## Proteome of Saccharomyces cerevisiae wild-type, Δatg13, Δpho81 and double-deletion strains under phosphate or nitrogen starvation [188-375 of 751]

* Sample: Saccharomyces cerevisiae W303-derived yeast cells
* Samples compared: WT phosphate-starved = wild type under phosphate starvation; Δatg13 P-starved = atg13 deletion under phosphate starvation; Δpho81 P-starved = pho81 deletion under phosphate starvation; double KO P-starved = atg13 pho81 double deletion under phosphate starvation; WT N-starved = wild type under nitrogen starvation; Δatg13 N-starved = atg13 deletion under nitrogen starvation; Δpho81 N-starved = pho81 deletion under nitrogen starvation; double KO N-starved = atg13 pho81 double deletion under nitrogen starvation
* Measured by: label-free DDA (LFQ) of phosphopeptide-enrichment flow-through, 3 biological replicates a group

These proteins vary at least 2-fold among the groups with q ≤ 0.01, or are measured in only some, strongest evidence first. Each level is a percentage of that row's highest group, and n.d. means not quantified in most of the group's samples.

gene,protein_name,WT phosphate-starved,Δatg13 P-starved,Δpho81 P-starved,double KO P-starved,WT N-starved,Δatg13 N-starved,Δpho81 N-starved,double KO N-starved
EXG1,"Glucan 1,3-beta-glucosidase I/II",100,87,59,58,48,30,40,30
ACO2,"Homocitrate dehydratase, mitochondrial",40,40,63,58,79,92,100,96
PNC1,Nicotinamidase,99,100,62,66,38,33,37,24
CYB2,L-lactate dehydrogenase (cytochrome),100,100,71,78,49,36,38,37
CPR1,Peptidyl-prolyl cis-trans isomerase,100,81,67,66,38,31,31,31
RPL16B,Large ribosomal subunit protein uL13B,35,37,42,37,68,100,74,89
MCR1,NADH-cytochrome b5 reductase 2,100,99,62,58,39,33,51,34
RPL38,Large ribosomal subunit protein eL38,36,35,38,36,73,100,87,95
PHO81,Phosphate system positive regulatory protein PHO81,100,91,n.d.,n.d.,36,27,n.d.,n.d.
INM1,Inositol monophosphatase 1,100,94,58,59,32,35,35,35
"ARG5,6","Protein ARG5,6, mitochondrial",37,38,59,56,85,79,100,77
HXK1,Hexokinase-1,96,100,75,74,35,41,31,39
ARG1,Argininosuccinate synthase,41,43,99,93,100,78,98,76
SRO9,RNA-binding protein SRO9,38,41,54,55,54,95,63,100
ODC2,Mitochondrial 2-oxodicarboxylate carrier 2,35,39,71,62,82,89,100,93
MLS1,Malate synthase 1,10,10,12,16,100,15,29,14
GRE3,NADPH-dependent aldose reductase GRE3,100,97,69,70,41,35,38,38
YML020W,Uncharacterized protein YML020W,75,100,84,99,23,26,51,33
RPL32,Large ribosomal subunit protein eL32,46,40,40,37,96,99,95,100
RPL6B,Large ribosomal subunit protein eL6B,39,40,45,39,68,97,78,100
UBP13,Ubiquitin carboxyl-terminal hydrolase 13,99,100,83,82,28,24,31,29
GDH3,NADP-specific glutamate dehydrogenase 2,35,44,29,36,100,61,91,65
TOS7,Uncharacterized membrane protein TOS7,16,19,26,26,100,50,85,49
OAC1,Mitochondrial oxaloacetate transport protein,40,36,55,51,94,58,100,63
CAT2,"Carnitine O-acetyltransferase, mitochondrial",59,62,20,15,100,22,78,12
COX12,"Cytochrome c oxidase subunit 12, mitochondrial",100,88,56,91,70,32,30,39
YAT2,Carnitine O-acetyltransferase YAT2,46,49,100,92,65,38,66,31
THI20,Hydroxymethylpyrimidine/phosphomethylpyrimidine kinase THI20,100,87,73,81,43,31,38,37
RPS7B,Small ribosomal subunit protein eS7B,39,40,45,40,78,99,99,100
DDP1,Diphosphoinositol polyphosphate phosphohydrolase DDP1,96,100,50,50,52,40,38,39
GSY2,Glycogen [starch] synthase isoform 2,100,100,76,81,48,41,54,38
HOM3,Aspartokinase,43,43,100,90,65,55,73,53
RPL9A,Large ribosomal subunit protein uL6A,40,39,41,39,88,100,87,95
KRE6,Beta-glucan synthesis-associated protein KRE6,78,74,100,100,45,39,35,41
YNL194C,Uncharacterized plasma membrane protein YNL194C,96,100,36,36,90,33,83,28
SNZ2/SNZ3,Probable pyridoxal 5'-phosphate synthase subunit SNZ2,49,40,93,100,n.d.,n.d.,n.d.,20
COX6,"Cytochrome c oxidase subunit 6, mitochondrial",74,69,74,100,68,39,36,38
UIP4,ULP1-interacting protein 4,100,80,46,51,80,32,71,35
REI1,Cytoplasmic 60S subunit biogenesis factor REI1,n.d.,21,33,38,65,100,62,97
ERG5,C-22 sterol desaturase ERG5,86,87,95,100,60,39,73,40
PBI2,Protease B inhibitor 2,100,72,40,40,70,19,37,17
FLC1,Flavin carrier protein 1,63,71,96,100,n.d.,14,10,36
AHP1,Peroxiredoxin AHP1,91,100,85,81,37,33,30,32
YMR31,"Alpha-ketoglutarate dehydrogenase subunit 4, mitochondrial",83,84,100,94,37,33,42,32
RPS27B/RPS27A,Small ribosomal subunit protein eS27B,40,39,43,37,80,92,93,100
ECM14,Inactive metallocarboxypeptidase ECM14,87,90,90,100,48,48,38,48
VTC5,Vacuole transporter chaperone complex subunit 5,46,40,36,36,88,69,100,62
TPK2,cAMP-dependent protein kinase type 2,100,93,67,70,47,38,55,36
SSA1,Heat shock protein SSA1,100,99,80,81,48,46,40,42
GPX1,Glutathione peroxidase-like peroxiredoxin 1,100,94,58,78,22,n.d.,n.d.,n.d.
STR2,Cystathionine gamma-synthase,37,33,43,41,83,61,100,56
ARF2,ADP-ribosylation factor 2,99,100,96,99,32,31,22,31
FPR1,FK506-binding protein 1,100,93,73,76,61,35,50,35
AAD16,Putative aryl-alcohol dehydrogenase AAD16,100,99,59,66,62,29,39,32
DSD1,D-serine dehydratase,46,45,40,37,99,65,100,61
PGK1,Phosphoglycerate kinase,96,94,99,100,46,48,44,49
DAK1,Dihydroxyacetone kinase 1,100,96,58,68,46,41,41,41
ATG42,Vacuolar serine-type carboxypeptidase ATG42,58,56,43,40,100,52,87,59
QDR3,Quinidine resistance protein 3,n.d.,n.d.,27,24,100,47,93,51
NDI1,"Rotenone-insensitive NADH-ubiquinone oxidoreductase, mitochondrial",90,93,100,97,66,43,53,42
ADH1,Alcohol dehydrogenase 1,100,93,89,84,44,52,50,47
EPS1,ER-retained PMA1-suppressing protein 1,90,100,86,93,79,35,75,42
YML131W,Uncharacterized membrane protein YML131W,96,100,84,84,46,37,58,36
PDC5,Pyruvate decarboxylase isozyme 2,49,46,100,98,n.d.,27,n.d.,34
RPS9A,Small ribosomal subunit protein uS4A,28,32,40,41,54,100,63,70
POR1,Non-selective voltage-gated ion channel 1,89,87,96,100,58,48,52,50
HSP42,Heat shock protein 42,98,100,68,72,42,21,29,20
CPS1,Carboxypeptidase S,47,41,41,43,70,48,100,50
RPL28,Large ribosomal subunit protein uL15,40,43,45,43,71,97,78,100
RPL9B,Large ribosomal subunit protein uL6B,38,36,34,39,98,98,84,100
GCG1,Glutathione-specific gamma-glutamylcyclotransferase,91,92,100,94,31,53,32,56
LTP1,Low molecular weight phosphotyrosine protein phosphatase,71,75,88,100,28,49,34,37
RPL6A,Large ribosomal subunit protein eL6A,40,38,40,39,72,100,71,90
MLF3,Protein MLF3,72,81,100,97,38,45,44,39
RPL10,Large ribosomal subunit protein uL16,43,44,49,44,73,100,84,95
RPS3,Small ribosomal subunit protein uS3,45,46,52,50,80,100,85,100
ZPS1,Protein ZPS1,30,24,32,28,98,86,71,100
ARG8,"Acetylornithine aminotransferase, mitochondrial",31,32,42,40,72,68,100,67
FES1,Hsp70 nucleotide exchange factor FES1,94,89,92,100,46,45,53,43
MET2,Homoserine O-acetyltransferase,29,21,37,40,80,50,100,46
YPT1,GTP-binding protein YPT1,83,100,95,97,37,77,47,75
SDH2,"Succinate dehydrogenase [ubiquinone] iron-sulfur subunit, mitochondrial",87,88,100,99,60,41,64,39
ECM33,Cell wall protein ECM33,74,75,99,100,63,55,45,51
COX1/AI3/AI1/…,Cytochrome c oxidase subunit 1,100,88,41,73,65,37,31,38
OSH7,Oxysterol-binding protein homolog 7,100,94,68,66,48,43,54,45
CPP1,Lipid-anchored plasma membrane protein CPP1,97,100,68,74,16,n.d.,n.d.,n.d.
RPL33A,Large ribosomal subunit protein eL33A,40,37,42,39,67,100,79,99
SIC1,Protein SIC1,79,75,58,57,100,26,77,27
YMC1,Mitochondrial glycine transporter YMC1,39,36,64,53,87,61,100,62
CAR2,Ornithine aminotransferase,100,99,83,74,66,33,60,36
NCE103,Carbonic anhydrase,n.d.,n.d.,11,n.d.,100,50,75,30
STE2,Pheromone alpha factor receptor,24,30,97,100,n.d.,n.d.,n.d.,n.d.
IRC22,Increased recombination centers protein 22,100,83,54,95,17,16,15,12
YMR196W,Uncharacterized protein YMR196W,100,91,48,51,55,40,56,40
VIP1,Inositol hexakisphosphate and diphosphoinositol-pentakisphosphate kinase,100,97,46,48,60,59,49,55
PYC1,Pyruvate carboxylase 1,72,73,98,100,56,39,43,38
RPS4B/RPS4A,Small ribosomal subunit protein eS4B,45,50,59,53,64,100,85,96
YIF1,Protein transport protein YIF1,100,78,72,76,35,42,42,41
GCV1,"Aminomethyltransferase, mitochondrial",39,40,49,52,100,57,98,58
RPL31B,Large ribosomal subunit protein eL31B,43,44,47,43,73,94,90,100
SDS24,Protein SDS24,100,99,70,73,50,42,55,41
ACO1,"Aconitate hydratase, mitochondrial",93,100,91,97,57,47,46,50
RPL19B/RPL19A,Large ribosomal subunit protein eL19,46,45,49,46,73,93,91,100
YDL199C,Putative metabolite transport protein YDL199C,100,96,37,46,72,17,44,n.d.
SMF3,Iron transporter SMF3,41,38,32,25,100,71,98,76
RPL18B/RPL18A,Large ribosomal subunit protein eL18B,42,47,52,46,72,100,85,100
DDR48,Stress protein DDR48,100,92,53,52,45,35,38,34
DAL5,Allantoate permease,n.d.,n.d.,n.d.,n.d.,72,35,100,44
TPS1,"Alpha,alpha-trehalose-phosphate synthase [UDP-forming] 56 kDa subunit",100,99,64,68,35,42,40,37
ADI1,Acireductone dioxygenase,91,85,97,100,78,45,56,39
YIL055C,Uncharacterized protein YIL055C,88,100,52,51,67,20,65,14
FUS3,Mitogen-activated protein kinase FUS3,89,82,100,93,50,41,45,46
HIS7,Imidazole glycerol phosphate synthase hisHF,47,45,78,75,97,86,100,83
RPL2B/RPL2A,Large ribosomal subunit protein uL2B,39,40,46,38,60,100,84,92
GAT1,Transcriptional regulatory protein GAT1,59,52,41,41,81,83,100,85
UTR2,Congo red hypersensitive protein 2,35,35,56,46,79,100,94,99
ASN1,Asparagine synthetase [glutamine-hydrolyzing] 1,40,39,82,75,88,98,100,96
KGD1,"2-oxoglutarate dehydrogenase, mitochondrial",84,90,100,98,52,46,54,47
PHO86,Inorganic phosphate transporter PHO86,100,97,48,46,42,56,38,47
MIC12,MICOS complex subunit MIC12,93,93,100,100,47,42,53,40
UGA3,Transcriptional activator protein UGA3,n.d.,22,n.d.,22,87,54,100,58
AVT1,Vacuolar amino acid transporter 1,69,65,33,30,100,67,66,60
YPK9,Vacuolar cation-transporting ATPase YPK9,75,70,33,44,97,90,100,88
EIS1,Eisosome protein 1,100,94,63,63,92,44,62,43
RPL36B,Large ribosomal subunit protein eL36B,43,46,46,44,79,100,86,98
ERG1,Squalene epoxidase ERG1,82,75,99,100,38,43,46,58
YBR085C-A,Uncharacterized protein YBR085C-A,100,91,52,45,74,27,34,30
UGA1,4-aminobutyrate aminotransferase,89,91,97,100,52,45,53,46
SPS19,"Peroxisomal 2,4-dienoyl-CoA reductase SPS19 [(3E)-enoyl-CoA-producing]",74,91,81,100,63,30,36,37
PRB1,Cerevisin,74,73,48,49,100,43,79,43
COS5/COS4/COS3/…,Protein COS5,n.d.,36,39,49,90,41,100,49
RIB5,Riboflavin synthase,36,34,42,38,100,55,80,53
ALD2,Aldehyde dehydrogenase [NAD(P)+] 1,47,50,39,43,100,49,82,46
SET5,Histone-lysine N-methyltransferase SET5,41,41,40,42,87,79,100,75
RPS9B,Small ribosomal subunit protein uS4B,48,51,57,54,75,97,87,100
GPA2,Guanine nucleotide-binding protein alpha-2 subunit,100,97,57,57,77,46,76,53
CCP1,"Cytochrome c peroxidase, mitochondrial",99,100,75,79,59,46,63,44
TRX3,"Thioredoxin-3, mitochondrial",96,100,71,73,68,43,64,39
ETR1,"Enoyl-[acyl-carrier-protein] reductase, mitochondrial",100,98,71,74,66,46,63,46
PST1,Cell wall mannoprotein PST1,100,87,38,27,88,44,58,48
YNK1,Nucleoside diphosphate kinase,81,87,100,98,52,43,46,45
YGR130C,Uncharacterized protein YGR130C,100,99,64,68,69,44,53,44
BSP1,F-actin capping regulator BSP1,98,81,88,100,52,56,46,38
RPL15A,Large ribosomal subunit protein eL15A,43,41,44,41,75,95,87,100
HSP32/SNO4,Probable glutathione-independent glyoxalase HSP32,98,100,56,49,68,n.d.,71,33
RPL8A,Large ribosomal subunit protein eL8A,41,42,45,43,59,100,83,85
ENT3,Epsin-3,100,98,94,90,54,45,49,48
COX26,"Cytochrome c oxidase subunit 26, mitochondrial",93,100,32,52,55,50,39,49
UTP14,U3 small nucleolar RNA-associated protein 14,36,42,41,24,94,94,83,100
YNL195C,Uncharacterized protein YNL195C,96,100,33,34,80,37,65,35
DRE2,Fe-S cluster assembly protein DRE2,43,43,57,63,100,85,91,91
RPL36A,Large ribosomal subunit protein eL36A,22,25,31,21,39,100,88,53
PGI1,Glucose-6-phosphate isomerase,100,100,96,95,49,57,50,55
DCS1,m7GpppX diphosphatase,100,98,70,71,56,44,58,46
GLO2,"Hydroxyacylglutathione hydrolase, cytoplasmic isozyme",97,100,81,83,53,49,54,47
ARO9,Aromatic amino acid aminotransferase 2,55,58,100,98,41,41,42,49
ARA1,D-arabinose dehydrogenase [NAD(P)+] heavy chain,100,99,66,73,50,46,51,45
UGA2,Succinate-semialdehyde dehydrogenase [NADP(+)],100,98,68,73,71,42,61,39
RPS16B/RPS16A,Small ribosomal subunit protein uS9B,46,45,49,46,87,98,85,100
RPL24A,Large ribosomal subunit protein eL24A,47,57,56,52,67,100,91,95
PHO3,Constitutive acid phosphatase,33,33,45,60,83,100,67,84
RPS13,Small ribosomal subunit protein uS15,42,44,55,52,85,96,81,100
DBP1,ATP-dependent RNA helicase DBP1,100,94,87,85,82,41,67,41
SDH8,"Succinate dehydrogenase assembly factor 4, mitochondrial",100,91,83,80,76,39,51,39
AFI1,ARF3-interacting protein 1,100,52,32,34,20,18,19,19
LRO1,Phospholipid:diacylglycerol acyltransferase,61,50,43,42,76,97,95,100
MXR2,Peptide methionine sulfoxide reductase 2,90,100,90,90,49,40,41,44
HXT6,High-affinity hexose transporter HXT6,n.d.,20,100,85,n.d.,n.d.,n.d.,23
HSP82,ATP-dependent molecular chaperone HSP82,100,98,80,88,39,44,38,44
NMD3,60S ribosomal export protein NMD3,48,49,63,69,69,100,72,89
WHI4,Protein WHI4,95,94,100,96,64,49,54,48
TPS3,Trehalose synthase complex regulatory subunit TPS3,97,100,81,83,50,56,51,51
SDT1,Suppressor of disruption of TFIIS,85,100,45,39,60,43,43,34
GAR1,H/ACA ribonucleoprotein complex subunit GAR1,48,45,58,60,70,100,90,97
WTM1,Transcriptional modulator WTM1,100,97,69,65,65,48,68,42
KNS1,Dual specificity protein kinase KNS1,94,100,44,49,48,23,40,31
ALD5,"Aldehyde dehydrogenase 5, mitochondrial",50,49,59,59,100,77,98,76
CDS1,Phosphatidate cytidylyltransferase,47,47,67,59,73,91,74,100
PCS60,Oxalate--CoA ligase,66,78,86,100,52,48,53,51
RPS18B/RPS18A,Small ribosomal subunit protein uS13B,39,42,50,50,82,100,80,99
YLR460C,Uncharacterized protein YLR460C,36,n.d.,57,68,55,95,64,100
IXR1,Intrastrand cross-link recognition protein,40,53,40,44,95,91,90,100
RNR2,Ribonucleoside-diphosphate reductase small chain 1,100,100,56,61,56,46,55,48
RPS2,Small ribosomal subunit protein uS5,46,51,55,51,73,98,91,100
DIP5,Dicarboxylic amino acid permease,47,37,60,53,100,32,95,43
HFD1,Fatty aldehyde dehydrogenase HFD1,92,100,62,61,63,52,61,44
APE3,Aminopeptidase Y,100,97,56,56,60,50,58,48
TMC1,AN1-type zinc finger protein TMC1,36,33,25,n.d.,100,60,94,63